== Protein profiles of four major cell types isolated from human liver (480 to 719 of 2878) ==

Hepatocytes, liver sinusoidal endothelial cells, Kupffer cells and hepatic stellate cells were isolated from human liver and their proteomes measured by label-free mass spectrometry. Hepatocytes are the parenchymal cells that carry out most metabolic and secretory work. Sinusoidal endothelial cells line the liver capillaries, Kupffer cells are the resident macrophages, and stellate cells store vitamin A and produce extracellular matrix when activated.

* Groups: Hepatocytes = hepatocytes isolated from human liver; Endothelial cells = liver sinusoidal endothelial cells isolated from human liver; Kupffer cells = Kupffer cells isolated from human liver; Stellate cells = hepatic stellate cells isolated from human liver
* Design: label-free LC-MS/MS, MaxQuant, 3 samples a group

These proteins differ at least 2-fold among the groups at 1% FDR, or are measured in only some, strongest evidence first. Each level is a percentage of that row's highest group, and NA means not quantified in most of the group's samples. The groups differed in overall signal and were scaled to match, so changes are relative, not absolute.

Gene,Accession,Name,Hepatocytes,Endothelial cells,Kupffer cells,Stellate cells
ITPR2,Q14571,"Inositol 1,4,5-trisphosphate-gated calcium channel ITPR2",100,6,45,10
WIPF1,O43516,WAS/WASL-interacting protein family member 1,NA,12,100,3
EXOC3L4,Q17RC7,Exocyst complex component 3-like protein 4,100,NA,2,NA
PLBD2,Q8NHP8,Putative phospholipase B-like 2,2,46,9,100
FSCN1,Q16658,Fascin,2,100,16,70
NT5DC2,Q9H857,5'-nucleotidase domain-containing protein 2,NA,80,2,100
MVP,Q14764,Major vault protein,4,75,48,100
MGST2,Q99735,Microsomal glutathione S-transferase 2,100,10,32,5
PGRMC1,O00264,Membrane-associated progesterone receptor component 1,100,2,20,7
PYCARD,Q9ULZ3,Apoptosis-associated speck-like protein containing a CARD,NA,12,100,2
NAGK,Q9UJ70,N-acetyl-D-glucosamine kinase,3,27,100,29
SLC25A4,P12235,ADP/ATP translocase 1,100,3,14,31
PNPO,Q9NVS9,Pyridoxine-5'-phosphate oxidase,100,8,4,7
RPL36AL/RPL36A,Q969Q0,Ribosomal protein eL42-like,100,72,4,36
HINT2,Q9BX68,Adenosine 5'-monophosphoramidase HINT2,100,3,42,5
ETFA,P13804,"Electron transfer flavoprotein subunit alpha, mitochondrial",100,4,33,6
SLC12A2,P55011,Solute carrier family 12 member 2,NA,53,2,100
CYP8B1,Q9UNU6,7-alpha-hydroxycholest-4-en-3-one 12-alpha-hydroxylase,100,NA,3,NA
TTC38,Q5R3I4,Tetratricopeptide repeat protein 38,100,4,3,2
ALDOA,P04075,Fructose-bisphosphate aldolase A,6,60,78,100
SLC25A16,P16260,Solute carrier family 25 member 16,100,2,10,4
EPB41,P11171,Protein 4.1,100,22,39,2
ITM2B,Q9Y287,Integral membrane protein 2B,3,17,3,100
SDR39U1,Q9NRG7,Epimerase family protein SDR39U1,100,2,23,5
DSTN,P60981,Destrin,8,31,4,100
SLC38A7,Q9NVC3,Sodium-coupled neutral amino acid transporter 7,4,31,51,100
ZYX,Q15942,Zyxin,4,50,31,100
SERPINB10,P48595,Serpin B10,NA,NA,100,1
ENPEP,Q07075,Glutamyl aminopeptidase,100,NA,2,9
CCDC80,Q76M96,Coiled-coil domain-containing protein 80,NA,2,NA,100
SHTN1,A0MZ66,Shootin-1,60,4,100,3
SLC38A1,Q9H2H9,Sodium-coupled neutral amino acid symporter 1,NA,16,2,100
SCLY,Q96I15,Selenocysteine lyase,100,6,2,3
ORM2,P19652,Alpha-1-acid glycoprotein 2,100,NA,3,NA
LAMC1,P11047,Laminin subunit gamma-1,2,56,4,100
HPD,P32754,4-hydroxyphenylpyruvate dioxygenase,100,NA,3,NA
DNMBP,Q6XZF7,Dynamin-binding protein,2,100,12,72
PHKB,Q93100,Phosphorylase b kinase regulatory subunit beta,100,6,48,5
HMGCS1,Q01581,"Hydroxymethylglutaryl-CoA synthase, cytoplasmic",82,100,2,8
SLC9A9,Q8IVB4,Sodium/hydrogen exchanger 9,NA,2,100,4
ALAD,P13716,Delta-aminolevulinic acid dehydratase,100,3,6,3
ACBD5,Q5T8D3,Acyl-CoA-binding domain-containing protein 5,100,3,13,4
F13A1,P00488,Coagulation factor XIII A chain,NA,2,100,NA
SFXN2,Q96NB2,Sideroflexin-2,100,3,27,2
CLIC1,O00299,Chloride intracellular channel protein 1,5,100,85,57
RECQL,P46063,ATP-dependent DNA helicase Q1,5,100,98,49
DPYS,Q14117,Dihydropyrimidinase,100,NA,4,NA
AMDHD1,Q96NU7,Probable imidazolonepropionase,100,NA,1,NA
MPC1,Q9Y5U8,Mitochondrial pyruvate carrier 1,100,3,7,7
CNPY3,Q9BT09,Protein canopy homolog 3,40,3,100,11
HADHB,P55084,"Trifunctional enzyme subunit beta, mitochondrial",100,4,23,6
NES,P48681,Nestin,NA,100,2,17
GSTK1,Q9Y2Q3,Glutathione S-transferase kappa 1,100,6,54,11
PFKFB1,P16118,"6-phosphofructo-2-kinase/fructose-2,6-bisphosphatase 1",100,2,9,NA
POFUT2,Q9Y2G5,GDP-fucose protein O-fucosyltransferase 2,31,38,2,100
PFKFB2,O60825,"6-phosphofructo-2-kinase/fructose-2,6-bisphosphatase 2",NA,2,100,15
DTD1,Q8TEA8,D-aminoacyl-tRNA deacylase 1,3,100,32,59
MGST1,P10620,Microsomal glutathione S-transferase 1,100,5,15,10
SELENOO,Q9BVL4,"Protein adenylyltransferase SelO, mitochondrial",100,8,5,2
ADH6,P28332,Alcohol dehydrogenase 6,100,NA,2,NA
NAP1L1,P55209,Nucleosome assembly protein 1-like 1,5,71,26,100
DNAH3,Q8TD57,Dynein axonemal heavy chain 3,100,2,9,1
ADH1A,P07327,Alcohol dehydrogenase 1A,100,NA,3,NA
MIA2,Q96PC5,Melanoma inhibitory activity protein 2,100,5,27,14
MYLK,Q15746,"Myosin light chain kinase, smooth muscle",96,5,4,100
HPX,P02790,Hemopexin,100,NA,16,5
KCNAB2,Q13303,Voltage-gated potassium channel subunit beta-2,NA,NA,100,3
A0A0G2JMR0,A0A0G2JMR0,,NA,1,100,NA
AKR1D1,P51857,Aldo-keto reductase family 1 member D1,100,NA,4,NA
ITPR1,Q14643,"Inositol 1,4,5-trisphosphate-gated calcium channel ITPR1",NA,3,59,100
DMGDH,Q9UI17,"Dimethylglycine dehydrogenase, mitochondrial",100,NA,4,NA
ACAT2,Q9BWD1,"Acetyl-CoA acetyltransferase, cytosolic",100,32,5,9
DHRS4,Q9BTZ2,Dehydrogenase/reductase SDR family member 4,100,3,37,7
ABHD14B,Q96IU4,Putative protein-lysine deacylase ABHD14B,100,8,7,4
OTULINL,Q9NUU6,Inactive ubiquitin thioesterase OTULINL,NA,1,100,NA
MAP1A,P78559,Microtubule-associated protein 1A,NA,3,NA,100
HMGA1,P17096,High mobility group protein HMG-I/HMG-Y,5,100,44,26
PLS3,P13797,Plastin-3,10,40,3,100
FAM162A,Q96A26,Protein FAM162A,100,5,17,17
FH,P07954,"Fumarate hydratase, mitochondrial",100,5,24,6
IDH1,O75874,Isocitrate dehydrogenase [NADP] cytoplasmic,100,8,11,5
IPO4,Q8TEX9,Importin-4,13,100,3,48
GUSB,P08236,Beta-glucuronidase,100,3,38,3
LDHD,Q86WU2,"Probable D-lactate dehydrogenase, mitochondrial",100,NA,4,NA
TAPT1,Q6NXT6,Transmembrane anterior posterior transformation protein 1 homolog,100,3,16,25
ACSS1,Q9NUB1,"Acetyl-coenzyme A synthetase 2-like, mitochondrial",1,6,100,1
GLS2,Q9UI32,"Glutaminase liver isoform, mitochondrial",100,NA,NA,2
CISD1,Q9NZ45,CDGSH iron-sulfur domain-containing protein 1,100,7,39,6
SOD1,P00441,Superoxide dismutase [Cu-Zn],100,5,12,5
SLC25A25,Q6KCM7,Mitochondrial adenyl nucleotide antiporter SLC25A25,100,2,17,10
F7,P08709,Coagulation factor VII,100,NA,3,NA
DSP,P15924,Desmoplakin,100,7,19,12
PHYH,O14832,"Phytanoyl-CoA dioxygenase, peroxisomal",100,NA,9,3
CLMN,Q96JQ2,Calmin,100,NA,3,NA
APOA2,P02652,Apolipoprotein A-II,100,NA,2,NA
VPS41,P49754,Vacuolar protein sorting-associated protein 41 homolog,2,13,100,43
SLC39A11,Q8N1S5,Zinc transporter ZIP11,100,4,24,13
AKR1A1,P14550,Aldo-keto reductase family 1 member A1,100,6,11,6
SORBS1,Q9BX66,Sorbin and SH3 domain-containing protein 1,100,5,6,1
ATP6V1B2,P21281,"V-type proton ATPase subunit B, brain isoform",7,20,100,89
GATD3,H7C2G3,Glutamine amidotransferase class 1 domain containing 3,100,4,44,7
SH3BP1,Q9Y3L3,SH3 domain-binding protein 1,NA,3,100,5
CYP7B1,O75881,Cytochrome P450 7B1,100,NA,8,2
AK3,Q9UIJ7,"GTP:AMP phosphotransferase AK3, mitochondrial",100,5,17,16
CTBS,Q01459,Di-N-acetylchitobiase,13,2,100,7
SLC25A18,Q9H1K4,Mitochondrial glutamate carrier 2,100,NA,3,NA
PRTN3,P24158,Myeloblastin,2,NA,100,NA
MAL2,Q969L2,Protein MAL2,100,NA,NA,2
IST1,P53990,IST1 homolog,3,17,100,32
SDCBP,O00560,Syntenin-1,4,36,100,58
CAPN2,P17655,Calpain-2 catalytic subunit,5,70,38,100
TCEA3,O75764,Transcription elongation factor A protein 3,100,NA,2,NA
AFAP1L1,Q8TED9,Actin filament-associated protein 1-like 1,NA,100,2,NA
SLC25A46,Q96AG3,Mitochondrial outer membrane protein SLC25A46,100,2,15,8
NDUFA4,O00483,Cytochrome c oxidase subunit NDUFA4,100,15,32,6
DECR2,Q9NUI1,"Peroxisomal 2,4-dienoyl-CoA reductase [(3E)-enoyl-CoA-producing]",100,3,11,4
EML3,Q32P44,Echinoderm microtubule-associated protein-like 3,4,100,59,36
PRDX3,P30048,"Thioredoxin-dependent peroxide reductase, mitochondrial",100,8,32,17
HSD17B7,P56937,3-keto-steroid reductase/17-beta-hydroxysteroid dehydrogenase 7,100,8,11,4
ATP6AP2,O75787,Renin receptor,5,37,100,94
PDLIM5,Q96HC4,PDZ and LIM domain protein 5,65,40,5,100
ELMO2,Q96JJ3,Engulfment and cell motility protein 2,3,20,100,9
STEAP3,Q658P3,Metalloreductase STEAP3,100,3,7,2
TMX3,Q96JJ7,Protein disulfide-isomerase TMX3,5,53,51,100
GSTT1,P30711,Glutathione S-transferase theta-1,100,1,NA,2
EMILIN1,Q9Y6C2,EMILIN-1,NA,45,2,100
RHOG,P84095,Rho-related GTP-binding protein RhoG,5,22,100,20
MCOLN1,Q9GZU1,Mucolipin-1,2,15,100,56
SFXN1,Q9H9B4,Sideroflexin-1,100,7,24,11
ADGRE5,P48960,Adhesion G protein-coupled receptor E5,NA,2,100,11
ISOC1,Q96CN7,Isochorismatase domain-containing protein 1,100,3,5,4
PARP9,Q8IXQ6,Protein mono-ADP-ribosyltransferase PARP9,100,7,47,3
DNAJC25,Q9H1X3,DnaJ homolog subfamily C member 25,100,4,8,19
ATP6V0D1,P61421,V-type proton ATPase subunit d 1,3,12,100,82
BHMT2,Q9H2M3,S-methylmethionine--homocysteine S-methyltransferase BHMT2,100,NA,4,NA
LMO7,E9PMS6,LIM domain 7,58,4,NA,100
FDX1,P10109,"Adrenodoxin, mitochondrial",100,3,7,6
TPBG,Q13641,Trophoblast glycoprotein,2,22,NA,100
FAM83H,Q6ZRV2,Protein FAM83H,100,3,NA,6
MPEG1,Q2M385,Macrophage-expressed gene 1 protein,NA,2,100,NA
EHD1,Q9H4M9,EH domain-containing protein 1,6,57,100,67
REL,Q04864,Proto-oncogene c-Rel,NA,2,100,NA
MTHFD1,P11586,"C-1-tetrahydrofolate synthase, cytoplasmic",100,12,13,6
LPGAT1,Q92604,Acyl-CoA:lysophosphatidylglycerol acyltransferase 1,100,4,20,18
CPQ,Q9Y646,Carboxypeptidase Q,100,1,16,21
MTSS1,O43312,Protein MTSS 1,22,1,100,NA
PLOD3,O60568,Multifunctional procollagen lysine hydroxylase and glycosyltransferase LH3,6,57,19,100
SYNPO,Q8N3V7,Synaptopodin,38,47,2,100
SNTB1,Q13884,Beta-1-syntrophin,100,NA,13,3
ITPR3,Q14573,"Inositol 1,4,5-trisphosphate-gated calcium channel ITPR3",2,100,6,38
BCKDK,O14874,Branched-chain alpha-ketoacid dehydrogenase kinase,100,3,22,5
HSD17B2,P37059,17-beta-hydroxysteroid dehydrogenase type 2,100,4,12,NA
LHPP,Q9H008,Phospholysine phosphohistidine inorganic pyrophosphate phosphatase,100,2,12,4
RETREG3,Q86VR2,Reticulophagy regulator 3,100,21,4,29
GOT2,P00505,"Aspartate aminotransferase, mitochondrial",100,7,14,10
TMLHE,Q9NVH6,"Trimethyllysine dioxygenase, mitochondrial",100,2,45,12
LCP2,Q13094,Lymphocyte cytosolic protein 2,NA,2,100,NA
STARD10,Q9Y365,START domain-containing protein 10,100,NA,2,NA
GLTPD2,A6NH11,Glycolipid transfer protein domain-containing protein 2,100,NA,2,NA
LMNB1,P20700,Lamin-B1,14,16,100,7
CERS2,Q96G23,Ceramide synthase 2,100,7,4,11
SIRT3,Q9NTG7,"NAD-dependent protein deacetylase sirtuin-3, mitochondrial",100,3,15,5
CCDC50,Q8IVM0,Coiled-coil domain-containing protein 50,4,100,2,13
LMNB2,Q03252,Lamin-B2,7,26,100,22
ME2,P23368,"NAD-dependent malic enzyme, mitochondrial",7,9,100,13
GBA1,P04062,Lysosomal acid glucosylceramidase,6,16,12,100
PTPRB,P23467,Receptor-type tyrosine-protein phosphatase beta,NA,100,15,2
KIAA1217,Q5T5P2,Sickle tail protein homolog,100,24,3,2
ST3GAL6,Q9Y274,"Type 2 lactosamine alpha-2,3-sialyltransferase",100,3,NA,NA
ALDH9A1,P49189,4-trimethylaminobutyraldehyde dehydrogenase,100,7,28,10
FEN1,P39748,Flap endonuclease 1,2,100,44,10
RAB13,P51153,Ras-related protein Rab-13,63,67,6,100
ALKBH7,Q9BT30,"Alpha-ketoglutarate-dependent dioxygenase alkB homolog 7, mitochondrial",100,5,5,2
LRP1,Q07954,Prolow-density lipoprotein receptor-related protein 1,100,6,74,95
OPLAH,O14841,5-oxoprolinase,100,4,6,6
SYBU,Q9NX95,Syntabulin,100,3,NA,7
AMT,P48728,"Aminomethyltransferase, mitochondrial",100,NA,4,NA
SMARCA5,O60264,SWI/SNF-related matrix-associated actin-dependent regulator of chromatin subfamily A member 5,6,43,100,20
AZGP1,P25311,Zinc-alpha-2-glycoprotein,100,5,9,7
PHKG2,P15735,"Phosphorylase b kinase gamma catalytic chain, liver/testis isoform",100,4,11,4
MELTF,P08582,Melanotransferrin,NA,2,NA,100
OPTN,Q96CV9,Optineurin,10,52,4,100
GLUL,P15104,Glutamine synthetase,100,2,41,2
BHMT,Q93088,Betaine--homocysteine S-methyltransferase 1,100,NA,4,NA
PRKCD,Q05655,Protein kinase C delta type,NA,5,100,2
DOCK9,Q9BZ29,Dedicator of cytokinesis protein 9,NA,100,7,2
CENPV,Q7Z7K6,Centromere protein V,100,4,27,13
LSS,P48449,Lanosterol synthase,100,21,8,24
DLG1,Q12959,Disks large homolog 1,100,24,3,81
RPS6KA4,O75676,Ribosomal protein S6 kinase alpha-4,3,27,100,14
FKBP5,Q13451,Peptidyl-prolyl cis-trans isomerase FKBP5,25,100,76,5
CFH,P08603,Complement factor H,100,NA,6,3
PAFAH2,Q99487,"Platelet-activating factor acetylhydrolase 2, cytoplasmic",100,2,6,4
ACO1,P21399,Cytoplasmic aconitate hydratase,100,6,5,12
PNKD,Q8N490,Probable thioesterase PNKD,100,3,15,4
PEX12,O00623,Peroxisome assembly protein 12,100,3,13,33
TYMP,P19971,Thymidine phosphorylase,24,7,100,3
NCAPG,Q9BPX3,Condensin complex subunit 3,NA,100,2,10
TMOD1,P28289,Tropomodulin-1,100,2,NA,NA
ACLY,P53396,ATP-citrate synthase,5,100,40,86
CASP10,Q92851,Caspase-10,9,67,100,3
PON1,P27169,Serum paraoxonase/arylesterase 1,100,NA,4,NA
SERPINF1,P36955,Pigment epithelium-derived factor,100,2,NA,NA
CYP4A11,Q02928,Cytochrome P450 4A11,100,NA,3,NA
GNG2,P59768,Guanine nucleotide-binding protein G(I)/G(S)/G(O) subunit gamma-2,NA,4,100,6
STXBP2,Q15833,Syntaxin-binding protein 2,4,6,100,6
PYGL,P06737,"Glycogen phosphorylase, liver form",100,5,11,4
CD151,P48509,CD151 antigen,6,35,3,100
RETSAT,Q6NUM9,"All-trans-retinol 13,14-reductase",100,5,5,17
LLGL2,Q6P1M3,LLGL scribble cell polarity complex component 2,100,2,5,NA
KIF5B,P33176,Kinesin-1 heavy chain,8,62,31,100
FHL2,Q14192,Four and a half LIM domains protein 2,NA,5,NA,100
TPRN,Q4KMQ1,Taperin,100,2,NA,4
PWP1,Q13610,Periodic tryptophan protein 1 homolog,5,100,9,80
PFDN2,Q9UHV9,Prefoldin subunit 2,4,100,33,100
SLC22A9,Q8IVM8,Organic anion transporter 7,100,NA,3,NA
SDSL,Q96GA7,Serine dehydratase-like,100,3,7,9
COL5A2,P05997,Collagen alpha-2(V) chain,NA,4,NA,100
RSU1,Q15404,Ras suppressor protein 1,4,100,64,87
SURF4,O15260,Surfeit locus protein 4,100,8,13,34
ATPAF2,Q8N5M1,ATP synthase mitochondrial F1 complex assembly factor 2,100,7,5,8
BOK,Q9UMX3,Bcl-2-related ovarian killer protein,100,2,3,15
KIF13B,Q9NQT8,Kinesin-like protein KIF13B,100,13,58,2
NQO2,P16083,Ribosyldihydronicotinamide dehydrogenase [quinone],100,5,8,4
PEX6,Q13608,Peroxisomal ATPase PEX6,100,4,4,11
AGTRAP,Q6RW13,Type-1 angiotensin II receptor-associated protein,6,31,100,92
MLEC,Q14165,Malectin,100,9,36,22
CLIC4,Q9Y696,Chloride intracellular channel protein 4,8,88,14,100
GCLC,P48506,Glutamate--cysteine ligase catalytic subunit,100,4,13,3
SORBS2,O94875,Sorbin and SH3 domain-containing protein 2,100,9,3,3
PAXX,Q9BUH6,Protein PAXX,7,2,100,NA
ADA2,Q9NZK5,Adenosine deaminase 2,2,NA,100,NA
PTGES,O14684,Prostaglandin E synthase,NA,7,2,100
CISD2,Q8N5K1,CDGSH iron-sulfur domain-containing protein 2,100,11,80,14
CASP1,P29466,Caspase-1,2,5,100,3
SCRIB,Q14160,Protein scribble homolog,100,38,6,30
GALT,P07902,Galactose-1-phosphate uridylyltransferase,100,3,9,NA
GPD1,P21695,"Glycerol-3-phosphate dehydrogenase [NAD(+)], cytoplasmic",100,NA,4,NA
RPL21,P46778,Large ribosomal subunit protein eL21,100,73,8,65
CDK4,P11802,Cyclin-dependent kinase 4,NA,93,5,100